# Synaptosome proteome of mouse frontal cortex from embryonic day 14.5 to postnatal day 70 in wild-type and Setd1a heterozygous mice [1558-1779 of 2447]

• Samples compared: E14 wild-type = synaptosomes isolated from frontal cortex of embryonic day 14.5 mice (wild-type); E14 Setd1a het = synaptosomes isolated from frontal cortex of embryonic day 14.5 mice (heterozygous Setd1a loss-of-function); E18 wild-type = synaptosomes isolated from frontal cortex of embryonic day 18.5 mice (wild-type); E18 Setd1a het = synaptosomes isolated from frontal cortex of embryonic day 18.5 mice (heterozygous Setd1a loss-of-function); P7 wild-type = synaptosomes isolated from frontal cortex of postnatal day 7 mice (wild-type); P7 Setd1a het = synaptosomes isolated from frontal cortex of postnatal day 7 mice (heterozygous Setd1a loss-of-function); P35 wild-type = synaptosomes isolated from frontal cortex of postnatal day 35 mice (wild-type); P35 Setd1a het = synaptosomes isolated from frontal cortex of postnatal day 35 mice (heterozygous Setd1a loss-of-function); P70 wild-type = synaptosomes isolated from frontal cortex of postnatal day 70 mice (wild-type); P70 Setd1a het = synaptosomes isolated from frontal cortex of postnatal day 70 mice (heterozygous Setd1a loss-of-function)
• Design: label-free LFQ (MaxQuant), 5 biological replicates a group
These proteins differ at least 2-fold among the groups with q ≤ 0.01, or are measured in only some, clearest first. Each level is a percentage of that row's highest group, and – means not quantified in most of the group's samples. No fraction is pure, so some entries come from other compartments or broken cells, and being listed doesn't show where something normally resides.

gene name	accession	E14 wild-type	E14 Setd1a het	E18 wild-type	E18 Setd1a het	P7 wild-type	P7 Setd1a het	P35 wild-type	P35 Setd1a het	P70 wild-type	P70 Setd1a het
Srsf11	Q3UIX4	100	95	35	47	23	19	–	–	–	–
Atp5pd	Q9DCX2	43	43	49	43	45	47	97	100	96	90
Cnbp	P53996	72	100	27	25	16	15	–	–	–	–
Ncaph	Q8C156	100	86	26	21	–	–	–	–	–	–
Pin4	Q9CWW6	88	100	47	63	36	46	22	23	19	21
Psmc2	P46471	89	94	81	100	72	69	45	54	45	50
G6pdx	Q00612	100	82	76	75	78	74	39	41	47	50
Dnajc10	Q9DC23	76	100	47	40	35	30	52	27	31	27
Clasp2	Q8BRT1	48	47	67	61	96	100	65	68	56	55
Etfb	Q9DCW4	100	97	78	55	38	35	62	66	66	69
Srp68	Q8BMA6	83	100	51	77	50	43	37	–	43	31
Psat1	Q99K85	100	80	41	47	39	43	57	59	60	60
Mrpl15	Q9CPR5	99	100	96	57	67	64	44	46	30	34
Ywhab	Q9CQV8	51	45	56	72	93	86	96	97	100	98
Dnajc13	G3X922	99	97	100	90	60	62	46	53	44	40
Hspa5	P20029	100	97	78	67	57	61	46	47	47	49
Nbea	Q9EPN1	44	47	84	97	90	100	54	56	51	50
Mcm2	P97310	77	100	19	21	–	–	–	–	–	–
Atp5f1a	Q03265	52	54	54	41	53	50	100	91	99	97
Pccb	Q99MN9	64	68	55	41	49	46	93	87	100	94
Psd3	Q2PFD7	39	38	48	59	66	69	91	77	81	100
Nme2	Q01768	42	51	70	82	100	92	33	30	36	44
Lin7b	O88951	–	–	–	–	15	14	77	93	61	100
Rpn2	Q9DBG6	82	100	86	69	90	68	51	48	44	47
Cpsf6	Q6NVF9	82	100	48	74	23	22	–	–	–	–
Slc1a4	O35874	43	44	61	61	97	92	94	100	98	83
Marchf5	Q3KNM2	100	95	77	52	58	55	48	52	36	39
Gde1	Q9JL56	–	–	39	35	73	74	87	100	84	80
Psmd2	Q8VDM4	98	95	81	100	67	67	49	48	48	46
Rabgap1	A2AWA9	51	58	77	79	87	100	44	38	37	42
Cops7b	Q8BV13	98	100	100	98	70	88	54	–	38	39
Nipsnap3b	Q9CQE1	65	70	100	87	84	85	51	42	39	33
Timm29	Q8BGX2	41	42	48	36	43	54	100	91	84	89
Cmpk1	Q9DBP5	43	39	63	88	99	100	73	83	69	69
Aldh7a1	Q9DBF1	45	45	46	41	45	39	82	74	84	100
Hadha	Q8BMS1	100	97	67	45	37	36	75	83	78	79
Trap1	Q9CQN1	94	100	66	54	57	51	50	47	47	44
Nt5c	Q9JM14	33	32	39	46	61	64	76	81	91	100
Prkcsh	O08795	100	100	85	80	45	52	47	47	51	47
Robo2	Q7TPD3	68	82	100	91	68	70	44	39	37	41
Pdcd6	P12815	59	61	82	69	42	45	68	90	97	100
Vps13a	Q5H8C4	34	40	48	31	53	67	66	81	95	100
Arhgap39	P59281	40	40	56	53	87	71	99	100	73	81
Akt1	P31750	78	54	81	99	100	96	46	28	36	–
Immt	Q8CAQ8	62	59	59	40	42	40	82	85	85	100
Tmem163	Q8C996	32	35	59	40	88	87	99	92	80	100
Rab9b	Q8BHH2	–	23	48	50	100	93	46	41	37	41
Gorasp2	Q99JX3	98	98	87	100	93	89	58	52	43	44
Snx6	Q6P8X1	95	82	95	100	78	74	44	39	46	43
Acad8	Q9D7B6	100	93	78	41	31	34	66	86	42	54
Ppp2r5b	Q6PD28	32	29	58	55	95	100	39	45	–	–
Psmd12	Q9D8W5	100	95	83	98	82	83	52	52	48	50
Ndufv3	Q3U422	72	73	58	48	30	32	60	90	100	84
Rae1	Q8C570	69	73	95	80	64	100	38	39	30	30
Acyp1	P56376	27	26	32	38	41	28	58	82	94	100
Nfs1	Q9Z1J3	53	45	40	45	–	41	90	99	91	100
Crocc	Q8CJ40	100	88	49	37	26	23	60	66	64	62
Gabrb2	P63137	–	–	–	–	–	20	80	83	100	75
Hp1bp3	Q3TEA8	51	43	100	78	17	16	16	18	–	10
Aldh9a1	Q9JLJ2	44	53	32	41	53	53	62	69	75	100
Cryz	P47199	45	49	37	45	52	49	86	77	100	87
Gtpbp1	O08582	100	100	67	79	47	40	27	32	30	49
Txlna	Q6PAM1	90	100	34	21	16	25	–	–	–	–
Rab11fip5	Q8R361	26	30	50	59	74	100	46	50	67	66
Hsd17b12	O70503	82	100	93	82	62	51	58	54	48	46
Tsfm	Q9CZR8	90	100	69	58	43	41	51	57	44	55
Fahd1	Q8R0F8	39	39	54	25	47	37	84	64	85	100
Plxna4	Q80UG2	41	44	100	82	72	77	58	59	44	50
Kpna4	O35343	100	100	61	89	86	62	41	40	38	48
Mcm7	Q61881	97	100	24	20	–	–	–	–	–	24
Otub1	Q7TQI3	47	46	53	78	59	57	95	96	97	100
Preb	Q9WUQ2	86	100	75	53	40	39	46	42	40	37
Gm2a	Q60648	41	40	53	51	100	71	32	28	26	34
Mcm5	P49718	87	100	20	19	–	–	–	–	–	–
Sbds	P70122	96	100	43	52	29	35	43	51	47	50
Csrp2	P97314	73	100	54	48	25	34	–	–	–	–
Mcm4	P49717	87	100	26	23	–	–	–	–	–	–
Enah	Q03173	100	98	79	73	52	48	41	42	41	42
Tm9sf3	Q9ET30	57	56	100	48	70	71	26	23	25	30
Snap47	Q8R570	55	42	71	79	89	71	90	82	100	97
Impa1	O55023	51	44	55	61	61	71	92	98	98	100
Vps51	Q3UVL4	38	40	49	54	88	84	92	93	96	100
Capns1	O88456	34	42	52	55	88	100	77	70	83	85
Tspan6	O70401	85	76	95	100	35	42	–	–	–	–
Clint1	Q99KN9	81	100	60	81	35	44	49	55	49	56
Ptpro	E9Q612	26	35	100	87	70	63	–	–	–	–
Lamp2	P17047	97	100	82	57	50	35	49	44	52	50
Acap3	Q6NXL5	40	39	100	91	68	100	35	33	43	38
FAM120A	Q6A0A9	89	100	63	62	38	39	70	68	63	69
Ubxn6	Q99PL6	40	39	49	57	72	62	91	93	99	100
Eci2	Q9WUR2	83	100	66	60	42	51	37	48	38	48
Gsk3b	Q9WV60	59	66	72	79	91	100	53	49	55	54
Psmd1	Q3TXS7	96	94	88	100	77	85	54	58	50	48
Timm50	Q9D880	97	100	82	57	51	47	43	45	40	43
Nipsnap1	O55125	42	44	49	39	41	41	76	73	94	100
Tubb2b	Q9CWF2	46	48	85	63	63	100	29	28	–	–
Glo1	Q9CPU0	37	44	46	53	63	55	85	89	93	100
Golim4	Q8BXA1	100	69	21	14	–	12	–	–	–	–
Psma2	P49722	96	86	100	100	84	74	54	43	42	44
Ogfr	Q99PG2	100	78	69	72	80	78	–	–	–	23
Rasa1	E9PYG6	51	57	87	100	47	44	29	26	27	27
Aifm1	Q9Z0X1	100	100	76	48	40	41	58	54	59	57
Top3b	Q9Z321	89	100	57	54	28	30	–	–	36	–
Ckap5	A2AGT5	96	100	93	80	94	86	55	53	50	49
Slc25a10	Q9QZD8	100	80	33	18	–	–	67	59	67	70
Prepl	Q8C167	43	39	51	66	100	94	68	97	84	81
Spag7	Q7TNE3	83	100	32	49	17	–	–	–	–	–
Hsd17b8	P50171	100	89	87	51	36	37	65	59	88	88
Flot2	Q60634	45	60	68	57	59	64	93	94	95	100
Nsg2	P47759	63	76	100	80	63	74	–	–	–	25
Slc35a4	A0A087WQH8	83	100	28	–	–	18	31	39	29	30
Glrx3	Q9CQM9	82	79	60	100	84	74	46	42	41	44
Plpp3	Q99JY8	37	45	47	36	46	41	88	69	100	87
Slc9a1	Q61165	–	–	–	–	–	27	75	100	97	96
Kcnb1	Q03717	–	–	–	–	24	–	84	100	77	69
Pepd	Q11136	41	44	44	52	100	92	39	40	37	39
Nudc	O35685	100	99	81	88	62	80	45	48	51	46
Kpna3	O35344	97	83	80	100	77	74	41	35	53	48
Hspa9	P38647	77	100	79	59	44	42	52	52	56	60
Top2b	Q64511	14	16	67	100	10	9	–	–	–	–
Ptpa	P58389	45	54	51	56	81	72	100	99	92	92
Rangap1	P46061	94	100	73	77	72	69	29	24	35	47
Syngap1	F6SEU4	–	–	–	–	10	17	71	100	91	91
Ncan	P55066	38	29	54	69	64	75	78	81	100	94
Mrps23	Q8VE22	100	97	65	56	53	50	37	52	38	38
Ctsd	P18242	60	61	48	50	51	47	83	83	93	100
Atp5po	Q9DB20	52	58	56	41	46	41	92	76	97	100
Phgdh	Q61753	100	84	60	61	41	42	39	44	42	41
Ly6h	Q9WUC3	14	–	29	30	33	34	42	38	38	100
Mrps7	Q80X85	100	94	81	75	48	61	36	43	33	32
Guk1	Q64520	–	30	61	54	100	99	48	45	52	42
Copz1	P61924	84	100	83	91	–	40	30	–	–	–
Lman2	Q9DBH5	97	100	75	71	56	51	46	43	44	40
Mmut	P16332	100	92	67	54	40	35	100	88	92	81
Snx3	O70492	59	69	74	73	89	100	52	60	44	41
Erp29	P57759	90	99	100	89	76	80	56	52	49	50
Clybl	Q8R4N0	–	–	–	–	36	40	100	85	100	83
Lrpprc	Q6PB66	98	100	79	67	63	66	48	52	45	50
Rpap3	Q9D706	58	100	52	76	33	46	33	25	27	28
Limch1	Q3UH68	56	57	93	100	64	65	39	42	45	30
Tecr	Q9CY27	69	79	92	67	94	100	55	45	44	34
Flii	Q9JJ28	40	43	62	55	89	100	30	–	–	44
Prkar1a	Q9DBC7	56	53	49	42	73	50	100	100	90	90
Stx7	O70439	67	91	100	99	95	92	53	48	53	49
Fga	E9PV24	28	86	80	100	–	–	17	18	–	20
Rab5b	P61021	41	42	61	63	88	81	100	81	88	75
Minpp1	Q9Z2L6	54	51	100	56	73	66	40	–	32	29
Larp1	Q6ZQ58	100	98	81	89	69	81	44	53	47	45
Cpne4	Q8BLR2	–	–	49	57	92	100	67	68	73	80
Wdr44	Q6NVE8	–	38	61	58	82	76	81	80	97	100
Epha5	Q60629	72	100	68	37	27	33	21	29	30	33
Rab1b	Q9D1G1	47	17	40	23	49	49	78	74	88	100
Gucy1a1	Q9ERL9	25	–	59	92	80	100	30	30	–	35
Fnbp1l	Q8K012	100	100	68	72	45	56	29	29	33	35
Tbc1d13	Q8R3D1	63	62	78	98	100	77	35	51	34	34
Pgs1	Q8BHF7	32	33	33	39	33	32	100	71	87	97
Mia3	Q8BI84	94	100	71	63	99	77	45	36	38	41
Plcl2	Q8K394	–	29	41	37	51	63	76	64	86	100
Vti1b	O88384	71	76	100	84	74	81	54	40	39	55
Vdac2	Q60930	41	38	36	43	36	46	81	100	86	73
Pag1	Q3U1F9	100	93	91	100	44	43	42	41	–	33
Ube2l3	P68037	84	83	73	100	77	70	50	46	41	52
Slc6a7	Q6PGE7	–	–	–	–	–	31	75	95	87	100
Arpc5	Q9CPW4	45	46	55	66	91	100	57	52	50	50
Ehd1	Q9WVK4	62	69	81	81	100	91	42	43	46	51
Blmh	Q8R016	100	91	77	83	84	75	49	55	51	56
Rnf114	Q9ET26	100	87	55	64	20	25	–	–	–	–
Dgki	D3YWQ0	43	35	53	59	75	72	97	100	98	94
Isoc2a	P85094	64	65	63	63	44	30	81	57	94	100
Gfer	P56213	–	–	–	–	24	27	49	62	70	100
Rrbp1	Q99PL5	99	94	79	74	100	97	58	45	39	41
Creld1	Q91XD7	47	48	56	54	69	73	100	83	92	96
Scrn1	Q9CZC8	48	46	49	58	91	100	72	77	82	80
Cdc42	P60766	35	46	59	52	69	68	88	89	91	100
Rab5a	Q9CQD1	47	54	60	57	81	83	100	84	92	85
Strbp	Q91WM1	43	38	96	100	29	25	–	–	–	–
Vcan	Q62059	49	58	34	62	33	34	75	75	92	100
Srgap3	Q812A2	47	46	61	63	94	100	73	80	85	82
Eea1	Q8BL66	50	37	36	47	52	52	100	67	93	94
Tufm	Q8BFR5	64	74	65	64	42	48	84	96	88	100
Naa25	Q8BWZ3	100	95	78	73	48	51	38	45	34	46
Cdk4	P30285	77	100	28	34	–	–	–	–	–	–
Dock3	Q8CIQ7	20	–	31	34	100	94	60	62	72	75
Lrch2	Q3UMG5	93	100	53	58	36	32	–	–	–	–
Sema7a	Q9QUR8	33	36	48	48	95	100	49	56	62	65
Iqgap2	Q3UQ44	100	82	–	26	–	–	22	18	–	17
Qki	Q9QYS9	67	100	35	32	29	17	26	21	–	–
Gramd4	Q8CB44	78	100	86	82	35	39	–	–	–	–
Pde12	Q3TIU4	77	65	100	90	70	64	–	44	–	32
Timm9	Q9WV98	14	–	–	33	31	96	100	78	89	89
Cops7a	Q9CZ04	39	37	–	–	34	31	59	69	100	85
Mcm6	P97311	94	100	25	22	–	–	–	–	–	–
Slc25a18	Q9DB41	40	52	25	25	81	83	96	98	91	100
Cyria	Q8BHZ0	34	33	72	100	90	87	53	54	52	54
Tpbg	Q9Z0L0	50	66	28	30	56	55	80	100	73	64
Lima1	Q9ERG0	77	100	51	59	25	26	–	–	–	–
Tmx3	Q8BXZ1	35	34	37	40	42	42	99	93	93	100
Pcyox1l	Q8C7K6	100	83	90	63	54	38	55	46	76	69
Pcyox1	Q9CQF9	50	55	59	46	53	59	93	98	98	100
Arsa	P50428	39	32	53	44	65	61	85	54	100	68
Sf3b2	Q3UJB0	72	100	29	52	22	23	–	–	–	–
Chchd4	Q8VEA4	–	–	–	–	28	–	86	100	70	63
Gnl1	P36916	56	38	46	50	49	57	69	77	100	93
Psmc3	O88685	94	81	78	92	84	100	36	47	42	48
Ephx2	P34914	–	–	–	–	31	–	77	76	84	100
Decr1	Q9CQ62	89	100	61	53	38	41	66	78	94	90
Myo18a	Q9JMH9	52	46	82	68	88	100	94	87	74	78
Clip3	B9EHT4	81	78	88	86	97	100	53	50	40	44
Traf3	Q60803	52	34	38	33	43	46	88	100	81	74
Rlbp1	Q9Z275	45	42	64	76	86	100	–	–	–	29
Sec11a	Q9R0P6	87	100	72	53	40	36	33	–	34	35
Mlip	Q5FW52	–	–	37	38	62	86	97	95	100	89
Etfdh	Q921G7	56	58	53	46	39	44	95	97	90	100
Ldha	P06151	66	66	48	56	80	76	100	96	100	89
Brsk2	Q69Z98	40	46	53	57	51	55	76	80	81	100
Serpinb6	Q60854	–	–	29	34	49	57	65	61	100	93
Yme1l1	O88967	78	100	82	56	77	54	38	38	37	30
Chchd3	Q9CRB9	73	74	65	47	40	42	87	94	100	97
Cdh13	Q9WTR5	31	44	72	82	86	100	75	74	54	94
Tanc2	A2A690	–	–	44	52	61	65	86	79	100	89
Metap1	Q8BP48	100	85	70	72	52	69	28	30	26	34
Arf6	P62331	50	62	41	45	44	42	79	84	100	99